## Protein levels in human frontal cortex and cerebellum from Alzheimer's disease and control brains

Post-mortem frontal cortex and cerebellum from people with Alzheimer's disease and from controls were extracted so that proteins and lipids were recovered together. The proteins were digested and identified by liquid chromatography with ion-mobility mass spectrometry. Samples covered several APOE genotypes. APOE4 is the main genetic risk factor for late-onset Alzheimer's disease, and the cerebellum is usually spared by the disease.

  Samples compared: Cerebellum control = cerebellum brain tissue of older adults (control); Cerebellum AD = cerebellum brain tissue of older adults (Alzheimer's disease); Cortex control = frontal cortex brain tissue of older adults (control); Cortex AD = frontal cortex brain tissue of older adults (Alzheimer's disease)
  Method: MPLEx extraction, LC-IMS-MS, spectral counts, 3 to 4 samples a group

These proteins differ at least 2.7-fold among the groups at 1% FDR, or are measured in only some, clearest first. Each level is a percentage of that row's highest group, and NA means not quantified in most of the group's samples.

  H3-3A (Histone H3.3); Cerebellum control = 77, Cerebellum AD = 100, Cortex control = 8, Cortex AD = 13
  CAMK2A (Calcium/calmodulin-dependent protein kinase type II subunit alpha); Cerebellum control = 11, Cerebellum AD = 10, Cortex control = 100, Cortex AD = 91
  SCGN (Secretagogin); Cerebellum control = 71, Cerebellum AD = 100, Cortex control = NA, Cortex AD = 6
  ITPR1 (Inositol 1,4,5-trisphosphate-gated calcium channel ITPR1); Cerebellum control = 100, Cerebellum AD = 92, Cortex control = 13, Cortex AD = 13
  FAT2 (Protocadherin Fat 2); Cerebellum control = 88, Cerebellum AD = 100, Cortex control = 5, Cortex AD = NA
  CBS (Cystathionine beta-synthase); Cerebellum control = 100, Cerebellum AD = 94, Cortex control = 5, Cortex AD = 13
  ANK1 (Ankyrin-1); Cerebellum control = 100, Cerebellum AD = 95, Cortex control = 9, Cortex AD = 6
  ACTN1 (Alpha-actinin-1); Cerebellum control = 16, Cerebellum AD = 20, Cortex control = 100, Cortex AD = 82
  H2AX (Histone H2AX); Cerebellum control = 15, Cerebellum AD = 100, Cortex control = 2, Cortex AD = 2
  TUBB4B (Tubulin beta-4B chain); Cerebellum control = 4, Cerebellum AD = 5, Cortex control = 100, Cortex AD = 100
  SNRNP200 (U5 small nuclear ribonucleoprotein 200 kDa helicase); Cerebellum control = 99, Cerebellum AD = 100, Cortex control = 8, Cortex AD = 10
  PRKCB (Protein kinase C beta type); Cerebellum control = 11, Cerebellum AD = 17, Cortex control = 87, Cortex AD = 100
  ALDH1A1 (Aldehyde dehydrogenase 1A1); Cerebellum control = 100, Cerebellum AD = 90, Cortex control = 20, Cortex AD = 25
  SF3B3 (Splicing factor 3B subunit 3); Cerebellum control = 96, Cerebellum AD = 100, Cortex control = 9, Cortex AD = 9
  PLXNA1 (Plexin-A1); Cerebellum control = 9, Cerebellum AD = 9, Cortex control = 100, Cortex AD = 79
  SYNGAP1 (Ras/Rap GTPase-activating protein SynGAP); Cerebellum control = 8, Cerebellum AD = 13, Cortex control = 100, Cortex AD = 88
  SCG2 (Secretogranin-2); Cerebellum control = 10, Cerebellum AD = 8, Cortex control = 89, Cortex AD = 100
  ABR (Active breakpoint cluster region-related protein); Cerebellum control = 14, Cerebellum AD = 10, Cortex control = 100, Cortex AD = 83
  DGKB (Diacylglycerol kinase beta); Cerebellum control = NA, Cerebellum AD = 9, Cortex control = 100, Cortex AD = 61
  SYN2 (Synapsin-2); Cerebellum control = 18, Cerebellum AD = 20, Cortex control = 100, Cortex AD = 84
  H2BC20P/H2BC19P (Putative histone H2B type 2-C); Cerebellum control = 100, Cerebellum AD = 93, Cortex control = 12, Cortex AD = 12
  PRKDC (DNA-dependent protein kinase catalytic subunit); Cerebellum control = 98, Cerebellum AD = 100, Cortex control = 18, Cortex AD = 16
  NUMA1 (Nuclear mitotic apparatus protein 1); Cerebellum control = 100, Cerebellum AD = 87, Cortex control = NA, Cortex AD = 10
  CCDC6 (Coiled-coil domain-containing protein 6); Cerebellum control = 10, Cerebellum AD = NA, Cortex control = 88, Cortex AD = 100
  SCG3 (Secretogranin-3); Cerebellum control = NA, Cerebellum AD = 12, Cortex control = 86, Cortex AD = 100
  TUBB4A (Tubulin beta-4A chain); Cerebellum control = 95, Cerebellum AD = 100, Cortex control = 31, Cortex AD = 29
  H1-0 (Histone H1.0); Cerebellum control = 83, Cerebellum AD = 100, Cortex control = NA, Cortex AD = 7
  SEPHS1 (Selenide, water dikinase 1); Cerebellum control = 100, Cerebellum AD = 86, Cortex control = NA, Cortex AD = 10
  SHANK3 (SH3 and multiple ankyrin repeat domains protein 3); Cerebellum control = 12, Cerebellum AD = 15, Cortex control = 100, Cortex AD = 75
  PPP3R1 (Calcineurin subunit B type 1); Cerebellum control = 11, Cerebellum AD = 16, Cortex control = 88, Cortex AD = 100
  ADAR (Double-stranded RNA-specific adenosine deaminase); Cerebellum control = 100, Cerebellum AD = 79, Cortex control = 35, Cortex AD = 9
  DPP10 (Inactive dipeptidyl peptidase 10); Cerebellum control = 10, Cerebellum AD = 14, Cortex control = 100, Cortex AD = 88
  H1-4 (Histone H1.4); Cerebellum control = 100, Cerebellum AD = 89, Cortex control = 7, Cortex AD = 31
  SPTB (Spectrin beta chain, erythrocytic); Cerebellum control = 94, Cerebellum AD = 100, Cortex control = 18, Cortex AD = 16
  MCAM (Cell surface glycoprotein MUC18); Cerebellum control = 100, Cerebellum AD = 81, Cortex control = 16, Cortex AD = 12
  PTPRS (Receptor-type tyrosine-protein phosphatase S); Cerebellum control = 14, Cerebellum AD = 8, Cortex control = 100, Cortex AD = 76
  MECP2 (Methyl-CpG-binding protein 2); Cerebellum control = 97, Cerebellum AD = 100, Cortex control = 14, Cortex AD = 33
  RIMS1 (Regulating synaptic membrane exocytosis protein 1); Cerebellum control = 100, Cerebellum AD = 88, Cortex control = 28, Cortex AD = 14
  CHN2 (Beta-chimaerin); Cerebellum control = 74, Cerebellum AD = 100, Cortex control = 11, Cortex AD = NA
  RBM14 (RNA-binding protein 14); Cerebellum control = 100, Cerebellum AD = 94, Cortex control = 11, Cortex AD = 22
  TJP2 (Tight junction protein 2); Cerebellum control = 98, Cerebellum AD = 100, Cortex control = 14, Cortex AD = 46
  DAGLA (Diacylglycerol lipase-alpha); Cerebellum control = 85, Cerebellum AD = 100, Cortex control = 9, Cortex AD = NA
  CACNA2D2 (Voltage-dependent calcium channel subunit alpha-2/delta-2); Cerebellum control = 92, Cerebellum AD = 100, Cortex control = 16, Cortex AD = 17
  CEP170B (Centrosomal protein of 170 kDa protein B); Cerebellum control = 10, Cerebellum AD = 15, Cortex control = 100, Cortex AD = 79
  SRGAP2 (SLIT-ROBO Rho GTPase-activating protein 2); Cerebellum control = 100, Cerebellum AD = 89, Cortex control = 19, Cortex AD = 24
  EHD1 (EH domain-containing protein 1); Cerebellum control = 96, Cerebellum AD = 100, Cortex control = 24, Cortex AD = 34
  HPCA (Neuron-specific calcium-binding protein hippocalcin); Cerebellum control = NA, Cerebellum AD = 10, Cortex control = 100, Cortex AD = 80
  HOMER1 (Homer protein homolog 1); Cerebellum control = 11, Cerebellum AD = 26, Cortex control = 92, Cortex AD = 100
  ELAVL3 (ELAV-like protein 3); Cerebellum control = 100, Cerebellum AD = 83, Cortex control = 11, Cortex AD = 16
  HNRNPU (Heterogeneous nuclear ribonucleoprotein U); Cerebellum control = 98, Cerebellum AD = 100, Cortex control = 32, Cortex AD = 29
  ERC1 (ELKS/Rab6-interacting/CAST family member 1); Cerebellum control = 81, Cerebellum AD = 100, Cortex control = 14, Cortex AD = 11
  TUBB2A (Tubulin beta-2A chain); Cerebellum control = 9, Cerebellum AD = 10, Cortex control = 57, Cortex AD = 100
  H2BC3/H2BC17/H2BC21 (Histone H2B type 1-B); Cerebellum control = 96, Cerebellum AD = 100, Cortex control = 12, Cortex AD = 4
  SYT2 (Synaptotagmin-2); Cerebellum control = 99, Cerebellum AD = 100, Cortex control = 20, Cortex AD = 28
  LAMC1 (Laminin subunit gamma-1); Cerebellum control = 100, Cerebellum AD = 85, Cortex control = 8, Cortex AD = 23
  EZR (Ezrin); Cerebellum control = 16, Cerebellum AD = 28, Cortex control = 76, Cortex AD = 100
  SHANK1 (SH3 and multiple ankyrin repeat domains protein 1); Cerebellum control = 100, Cerebellum AD = 86, Cortex control = 11, Cortex AD = 11
  AQP1 (Aquaporin-1); Cerebellum control = 100, Cerebellum AD = 77, Cortex control = 18, Cortex AD = 30
  GNB4 (Guanine nucleotide-binding protein subunit beta-4); Cerebellum control = 29, Cerebellum AD = 14, Cortex control = 100, Cortex AD = 89
  DMTN (Dematin); Cerebellum control = 15, Cerebellum AD = 21, Cortex control = 100, Cortex AD = 99
  DHX9 (ATP-dependent RNA helicase A); Cerebellum control = 89, Cerebellum AD = 100, Cortex control = 28, Cortex AD = 20
  NT5DC3 (5'-nucleotidase domain-containing protein 3); Cerebellum control = 12, Cerebellum AD = 19, Cortex control = 87, Cortex AD = 100
  DLG3 (Disks large homolog 3); Cerebellum control = 12, Cerebellum AD = 48, Cortex control = 100, Cortex AD = 57
  HCFC1 (Host cell factor 1); Cerebellum control = 96, Cerebellum AD = 100, Cortex control = NA, Cortex AD = 14
  CCAR2 (Cell cycle and apoptosis regulator protein 2); Cerebellum control = 100, Cerebellum AD = 86, Cortex control = 12, Cortex AD = 12
  CA8 (Carbonic anhydrase-related protein); Cerebellum control = 100, Cerebellum AD = 82, Cortex control = 15, Cortex AD = 22
  PHF24 (PHD finger protein 24); Cerebellum control = 25, Cerebellum AD = 19, Cortex control = 100, Cortex AD = 79
  H1-2 (Histone H1.2); Cerebellum control = 77, Cerebellum AD = 100, Cortex control = 19, Cortex AD = 6
  PLCB1 (1-phosphatidylinositol 4,5-bisphosphate phosphodiesterase beta-1); Cerebellum control = 39, Cerebellum AD = 24, Cortex control = 100, Cortex AD = 82
  ALCAM (CD166 antigen); Cerebellum control = 20, Cerebellum AD = 20, Cortex control = 100, Cortex AD = 90
  H4C1 (Histone H4); Cerebellum control = 96, Cerebellum AD = 100, Cortex control = 24, Cortex AD = 30
  TRIM28 (Transcription intermediary factor 1-beta); Cerebellum control = 82, Cerebellum AD = 100, Cortex control = 29, Cortex AD = 18
  TNC (Tenascin); Cerebellum control = NA, Cerebellum AD = NA, Cortex control = 13, Cortex AD = 100
  CHDH (Choline dehydrogenase, mitochondrial); Cerebellum control = 81, Cerebellum AD = 100, Cortex control = 18, Cortex AD = 13
  PCSK1_HUMAN; Cerebellum control = 24, Cerebellum AD = 33, Cortex control = 92, Cortex AD = 100
  SYNE1 (Nesprin-1); Cerebellum control = 100, Cerebellum AD = 91, Cortex control = 26, Cortex AD = 12
  COPG2 (Coatomer subunit gamma-2); Cerebellum control = 100, Cerebellum AD = 74, Cortex control = 22, Cortex AD = 11
  GPRIN1 (G protein-regulated inducer of neurite outgrowth 1); Cerebellum control = 16, Cerebellum AD = 24, Cortex control = 100, Cortex AD = 91
  PLXNA4 (Plexin-A4); Cerebellum control = 16, Cerebellum AD = 16, Cortex control = 100, Cortex AD = 57
  UCHL1 (Ubiquitin carboxyl-terminal hydrolase isozyme L1); Cerebellum control = 33, Cerebellum AD = 31, Cortex control = 89, Cortex AD = 100
  CADPS2 (Calcium-dependent secretion activator 2); Cerebellum control = 100, Cerebellum AD = 75, Cortex control = 27, Cortex AD = 12
  UBE2I (SUMO-conjugating enzyme UBC9); Cerebellum control = 79, Cerebellum AD = 100, Cortex control = 27, Cortex AD = 19
  UBA2 (SUMO-activating enzyme subunit 2); Cerebellum control = 100, Cerebellum AD = 72, Cortex control = 28, Cortex AD = 26
  MAP2 (Microtubule-associated protein 2); Cerebellum control = 39, Cerebellum AD = 36, Cortex control = 100, Cortex AD = 87
  CLSTN1 (Calsyntenin-1); Cerebellum control = 12, Cerebellum AD = 22, Cortex control = 100, Cortex AD = 70
  LAMB2 (Laminin subunit beta-2); Cerebellum control = 100, Cerebellum AD = 91, Cortex control = 20, Cortex AD = 26
  SQSTM1 (Sequestosome-1); Cerebellum control = 20, Cerebellum AD = 12, Cortex control = 18, Cortex AD = 100
  GAP43 (Neuromodulin); Cerebellum control = 16, Cerebellum AD = 21, Cortex control = 100, Cortex AD = 94
  DIP2B (Disco-interacting protein 2 homolog B); Cerebellum control = 100, Cerebellum AD = 81, Cortex control = 29, Cortex AD = 14
  PCDH1 (Protocadherin-1); Cerebellum control = 19, Cerebellum AD = 32, Cortex control = 92, Cortex AD = 100
  RAPGEF2 (Rap guanine nucleotide exchange factor 2); Cerebellum control = NA, Cerebellum AD = 16, Cortex control = 100, Cortex AD = 63
  APLP1 (Amyloid beta precursor like protein 1); Cerebellum control = NA, Cerebellum AD = 15, Cortex control = 100, Cortex AD = 96
  BCAN (Brevican core protein); Cerebellum control = 29, Cerebellum AD = 46, Cortex control = 85, Cortex AD = 100
  TPRG1L (Tumor protein p63-regulated gene 1-like protein); Cerebellum control = 18, Cerebellum AD = 26, Cortex control = 100, Cortex AD = 93
  S100A1 (Protein S100-A1); Cerebellum control = 23, Cerebellum AD = 47, Cortex control = 82, Cortex AD = 100
  SF3B1 (Splicing factor 3B subunit 1); Cerebellum control = 100, Cerebellum AD = 74, Cortex control = 18, Cortex AD = 17
  PGM2L1 (Glucose 1,6-bisphosphate synthase); Cerebellum control = 17, Cerebellum AD = 27, Cortex control = 100, Cortex AD = 78
  CDC42BPB (Serine/threonine-protein kinase MRCK beta); Cerebellum control = 21, Cerebellum AD = 23, Cortex control = 100, Cortex AD = 70
  BASP1 (Brain acid soluble protein 1); Cerebellum control = 27, Cerebellum AD = 20, Cortex control = 100, Cortex AD = 95
  NONO (Non-POU domain-containing octamer-binding protein); Cerebellum control = 78, Cerebellum AD = 100, Cortex control = 27, Cortex AD = 30
  GNG2 (Guanine nucleotide-binding protein G(I)/G(S)/G(O) subunit gamma-2); Cerebellum control = 29, Cerebellum AD = 22, Cortex control = 100, Cortex AD = 77
  SF3A1 (Splicing factor 3A subunit 1); Cerebellum control = 100, Cerebellum AD = 98, Cortex control = 20, Cortex AD = 26
  PRKAR2B (cAMP-dependent protein kinase type II-beta regulatory subunit); Cerebellum control = 27, Cerebellum AD = 32, Cortex control = 100, Cortex AD = 92
  HNRNPA2B1 (Heterogeneous nuclear ribonucleoproteins A2/B1); Cerebellum control = 100, Cerebellum AD = 98, Cortex control = 32, Cortex AD = 44
  PNP (Purine nucleoside phosphorylase); Cerebellum control = 79, Cerebellum AD = 100, Cortex control = 22, Cortex AD = 27
  MACROH2A1 (Core histone macro-H2A.1); Cerebellum control = 92, Cerebellum AD = 100, Cortex control = 30, Cortex AD = 23
  HP1BP3 (Heterochromatin protein 1-binding protein 3); Cerebellum control = 100, Cerebellum AD = 98, Cortex control = 22, Cortex AD = 28
  CAMK4 (Calcium/calmodulin-dependent protein kinase type IV); Cerebellum control = 100, Cerebellum AD = 94, Cortex control = 40, Cortex AD = 16
  MAPT (Microtubule-associated protein tau); Cerebellum control = 34, Cerebellum AD = 39, Cortex control = 100, Cortex AD = 77
  PRPF8 (Pre-mRNA-processing-splicing factor 8); Cerebellum control = 100, Cerebellum AD = 89, Cortex control = 35, Cortex AD = 17
  MATR3 (Matrin-3); Cerebellum control = 99, Cerebellum AD = 100, Cortex control = 34, Cortex AD = 36
  APEX1 (DNA repair nuclease/redox regulator APEX1); Cerebellum control = 93, Cerebellum AD = 100, Cortex control = 33, Cortex AD = 29
  RBMX (RNA-binding motif protein, X chromosome); Cerebellum control = 100, Cerebellum AD = 72, Cortex control = 26, Cortex AD = 30
  HSPH1 (Heat shock protein 105 kDa); Cerebellum control = 43, Cerebellum AD = 36, Cortex control = 100, Cortex AD = 94
  MYEF2 (Myelin expression factor 2); Cerebellum control = 100, Cerebellum AD = 100, Cortex control = 26, Cortex AD = 28
  GFAP (Glial fibrillary acidic protein); Cerebellum control = 71, Cerebellum AD = 100, Cortex control = 21, Cortex AD = 83
  USP14 (Ubiquitin carboxyl-terminal hydrolase 14); Cerebellum control = 28, Cerebellum AD = 43, Cortex control = 100, Cortex AD = 82
  DCLK1 (Serine/threonine-protein kinase DCLK1); Cerebellum control = 41, Cerebellum AD = 31, Cortex control = 100, Cortex AD = 69
  ILF3 (Interleukin enhancer-binding factor 3); Cerebellum control = 96, Cerebellum AD = 100, Cortex control = 37, Cortex AD = 41
  XRCC5 (X-ray repair cross-complementing protein 5); Cerebellum control = 100, Cerebellum AD = 98, Cortex control = 36, Cortex AD = 44
  WASF1 (Actin-binding protein WASF1); Cerebellum control = 35, Cerebellum AD = 24, Cortex control = 94, Cortex AD = 100
  NCAM2 (Neural cell adhesion molecule 2); Cerebellum control = 23, Cerebellum AD = 31, Cortex control = 97, Cortex AD = 100
  NCAN (Neurocan core protein); Cerebellum control = 37, Cerebellum AD = 44, Cortex control = 100, Cortex AD = 90
  LMNB1 (Lamin-B1); Cerebellum control = 89, Cerebellum AD = 100, Cortex control = 23, Cortex AD = 25
  PUF60 (Poly(U)-binding-splicing factor PUF60); Cerebellum control = 100, Cerebellum AD = 71, Cortex control = 24, Cortex AD = 23
  SYP (Synaptophysin); Cerebellum control = 29, Cerebellum AD = 35, Cortex control = 100, Cortex AD = 92
  ANP32E (Acidic leucine-rich nuclear phosphoprotein 32 family member E); Cerebellum control = 100, Cerebellum AD = 70, Cortex control = 21, Cortex AD = 31
  EHD3 (EH domain-containing protein 3); Cerebellum control = 32, Cerebellum AD = 34, Cortex control = 89, Cortex AD = 100
  NUCB1 (Nucleobindin-1); Cerebellum control = 46, Cerebellum AD = 17, Cortex control = 85, Cortex AD = 100
  XRCC6 (X-ray repair cross-complementing protein 6); Cerebellum control = 89, Cerebellum AD = 100, Cortex control = 36, Cortex AD = 32
  PALM (Paralemmin-1); Cerebellum control = 31, Cerebellum AD = 37, Cortex control = 98, Cortex AD = 100
  PLCD3 (1-phosphatidylinositol 4,5-bisphosphate phosphodiesterase delta-3); Cerebellum control = 72, Cerebellum AD = 100, Cortex control = 25, Cortex AD = 44
  APP (Amyloid-beta precursor protein); Cerebellum control = 32, Cerebellum AD = 39, Cortex control = 92, Cortex AD = 100
  TPM3 (Tropomyosin alpha-3 chain); Cerebellum control = 27, Cerebellum AD = 49, Cortex control = 91, Cortex AD = 100
  DHX15 (ATP-dependent RNA helicase DHX15); Cerebellum control = 100, Cerebellum AD = 82, Cortex control = 18, Cortex AD = 33
  HNRNPR (Heterogeneous nuclear ribonucleoprotein R); Cerebellum control = 100, Cerebellum AD = 97, Cortex control = 33, Cortex AD = 40
  RPL3 (Large ribosomal subunit protein uL3); Cerebellum control = 100, Cerebellum AD = 62, Cortex control = 31, Cortex AD = 25
  NCS1 (Neuronal calcium sensor 1); Cerebellum control = 21, Cerebellum AD = 15, Cortex control = 100, Cortex AD = 89
  H2AZ2/H2AZ1 (Histone H2A.V); Cerebellum control = 85, Cerebellum AD = 100, Cortex control = 20, Cortex AD = 29
  ADGRL1 (Adhesion G protein-coupled receptor L1); Cerebellum control = 23, Cerebellum AD = 40, Cortex control = 100, Cortex AD = 70
  TMPO (Lamina-associated polypeptide 2, isoforms beta/gamma); Cerebellum control = 84, Cerebellum AD = 100, Cortex control = 31, Cortex AD = 33
  PBXIP1 (Pre-B-cell leukemia transcription factor-interacting protein 1); Cerebellum control = 23, Cerebellum AD = 34, Cortex control = 32, Cortex AD = 100
  FTO (Alpha-ketoglutarate-dependent dioxygenase FTO); Cerebellum control = 100, Cerebellum AD = 89, Cortex control = 29, Cortex AD = 28
  FAM98B (Protein FAM98B); Cerebellum control = 100, Cerebellum AD = 74, Cortex control = 24, Cortex AD = 26
  SF3A3 (Splicing factor 3A subunit 3); Cerebellum control = 100, Cerebellum AD = 92, Cortex control = 19, Cortex AD = 31
  HNRNPA0 (Heterogeneous nuclear ribonucleoprotein A0); Cerebellum control = 78, Cerebellum AD = 100, Cortex control = 32, Cortex AD = 32
  KHDRBS1 (KH domain-containing, RNA-binding, signal transduction-associated protein 1); Cerebellum control = 97, Cerebellum AD = 100, Cortex control = 23, Cortex AD = 40
  ME1 (NADP-dependent malic enzyme); Cerebellum control = 37, Cerebellum AD = 29, Cortex control = 100, Cortex AD = 82
  EPHA4 (Ephrin type-A receptor 4); Cerebellum control = 36, Cerebellum AD = 27, Cortex control = 89, Cortex AD = 100
  ATP8A1 (Phospholipid-transporting ATPase IA); Cerebellum control = 34, Cerebellum AD = 56, Cortex control = 100, Cortex AD = 92
  TPP2 (Tripeptidyl-peptidase 2); Cerebellum control = 100, Cerebellum AD = 74, Cortex control = 32, Cortex AD = 27
  HNRNPUL2 (Heterogeneous nuclear ribonucleoprotein U-like protein 2); Cerebellum control = 95, Cerebellum AD = 100, Cortex control = 36, Cortex AD = 42
  LCP1 (Plastin-2); Cerebellum control = 100, Cerebellum AD = 77, Cortex control = 26, Cortex AD = 35
  LAMA5 (Laminin subunit alpha-5); Cerebellum control = 73, Cerebellum AD = 100, Cortex control = 22, Cortex AD = 29
  CRIP2 (Cysteine-rich protein 2); Cerebellum control = 44, Cerebellum AD = 32, Cortex control = 100, Cortex AD = 79
  HMGB1 (High mobility group protein B1); Cerebellum control = 92, Cerebellum AD = 100, Cortex control = 36, Cortex AD = 34
  NECTIN1 (Nectin-1); Cerebellum control = 20, Cerebellum AD = 44, Cortex control = 100, Cortex AD = 61
  SSB (Lupus La protein); Cerebellum control = 100, Cerebellum AD = 79, Cortex control = 30, Cortex AD = 48
  CALB1 (Calbindin); Cerebellum control = 100, Cerebellum AD = 96, Cortex control = 27, Cortex AD = 36
  EPM2AIP1 (EPM2A-interacting protein 1); Cerebellum control = 85, Cerebellum AD = 100, Cortex control = 34, Cortex AD = 44
  EVL (Ena/VASP-like protein); Cerebellum control = 23, Cerebellum AD = 22, Cortex control = 100, Cortex AD = 57
  BAIAP2 (BAR/IMD domain-containing adapter protein 2); Cerebellum control = 38, Cerebellum AD = 31, Cortex control = 100, Cortex AD = 98
  RYR2 (Ryanodine receptor 2); Cerebellum control = 26, Cerebellum AD = 36, Cortex control = 100, Cortex AD = 80
  PSIP1 (PC4 and SFRS1-interacting protein); Cerebellum control = 100, Cerebellum AD = 89, Cortex control = 46, Cortex AD = 36
  ARHGEF2 (Rho guanine nucleotide exchange factor 2); Cerebellum control = 40, Cerebellum AD = 34, Cortex control = 100, Cortex AD = 61
  NTRK2 (BDNF/NT-3 growth factors receptor); Cerebellum control = 33, Cerebellum AD = 26, Cortex control = 94, Cortex AD = 100
  ANP32A (Acidic leucine-rich nuclear phosphoprotein 32 family member A); Cerebellum control = 73, Cerebellum AD = 100, Cortex control = 35, Cortex AD = 41
  PTBP2 (Polypyrimidine tract-binding protein 2); Cerebellum control = 97, Cerebellum AD = 100, Cortex control = 41, Cortex AD = 34
  MYO1C (Unconventional myosin-Ic); Cerebellum control = 89, Cerebellum AD = 100, Cortex control = NA, Cortex AD = 28
  INPP5A (Inositol polyphosphate-5-phosphatase A); Cerebellum control = 100, Cerebellum AD = 98, Cortex control = 47, Cortex AD = 37
  ALYREF (THO complex subunit 4); Cerebellum control = 100, Cerebellum AD = 100, Cortex control = 34, Cortex AD = 33
  TPR (Nucleoprotein TPR); Cerebellum control = 100, Cerebellum AD = 86, Cortex control = 26, Cortex AD = 40
  ATP2B4 (Plasma membrane calcium-transporting ATPase 4); Cerebellum control = 44, Cerebellum AD = 36, Cortex control = 94, Cortex AD = 100
  PRKCE (Protein kinase C epsilon type); Cerebellum control = 39, Cerebellum AD = 33, Cortex control = 100, Cortex AD = 87
  DGLUCY (D-glutamate cyclase, mitochondrial); Cerebellum control = 88, Cerebellum AD = 100, Cortex control = 50, Cortex AD = 33
  U2AF2 (Splicing factor U2AF 65 kDa subunit); Cerebellum control = 72, Cerebellum AD = 100, Cortex control = 41, Cortex AD = 37
  ENO2 (Gamma-enolase); Cerebellum control = 44, Cerebellum AD = 100, Cortex control = 37, Cortex AD = 95
  PLXNB2 (Plexin-B2); Cerebellum control = 97, Cerebellum AD = 100, Cortex control = 31, Cortex AD = 61
  DDX6 (Probable ATP-dependent RNA helicase DDX6); Cerebellum control = 100, Cerebellum AD = 75, Cortex control = 56, Cortex AD = 37
  DCLK2 (Serine/threonine-protein kinase DCLK2); Cerebellum control = 32, Cerebellum AD = 33, Cortex control = 100, Cortex AD = 74
  NPLOC4 (Nuclear protein localization protein 4 homolog); Cerebellum control = 32, Cerebellum AD = 45, Cortex control = 100, Cortex AD = 90
  FABP3 (Fatty acid-binding protein, heart); Cerebellum control = 46, Cerebellum AD = 37, Cortex control = 89, Cortex AD = 100
  S100B (Protein S100-B); Cerebellum control = 84, Cerebellum AD = 100, Cortex control = 37, Cortex AD = 71
  DBN1 (Drebrin); Cerebellum control = 37, Cerebellum AD = 39, Cortex control = 100, Cortex AD = 88
  FUBP1 (Far upstream element-binding protein 1); Cerebellum control = 100, Cerebellum AD = 74, Cortex control = 40, Cortex AD = 37
  CTNND1 (Catenin delta-1); Cerebellum control = 35, Cerebellum AD = 56, Cortex control = 100, Cortex AD = 95
  RPL4 (Large ribosomal subunit protein uL4); Cerebellum control = 100, Cerebellum AD = 87, Cortex control = 37, Cortex AD = 55
  VIM (Vimentin); Cerebellum control = 36, Cerebellum AD = 40, Cortex control = 65, Cortex AD = 100
  FUS (RNA-binding protein FUS); Cerebellum control = 91, Cerebellum AD = 100, Cortex control = 48, Cortex AD = 35

The clearest pattern separates the two brain regions, not disease from control. The cerebellum carries the Purkinje-cell calcium channel ITPR1 and the granule-cell cadherin FAT2, and its higher histone and splicing-factor levels fit the dense packing of granule-cell nuclei. The frontal cortex carries forebrain excitatory-synapse proteins such as CAMK2A, SYNGAP1 and SHANK3, together with the secretogranins.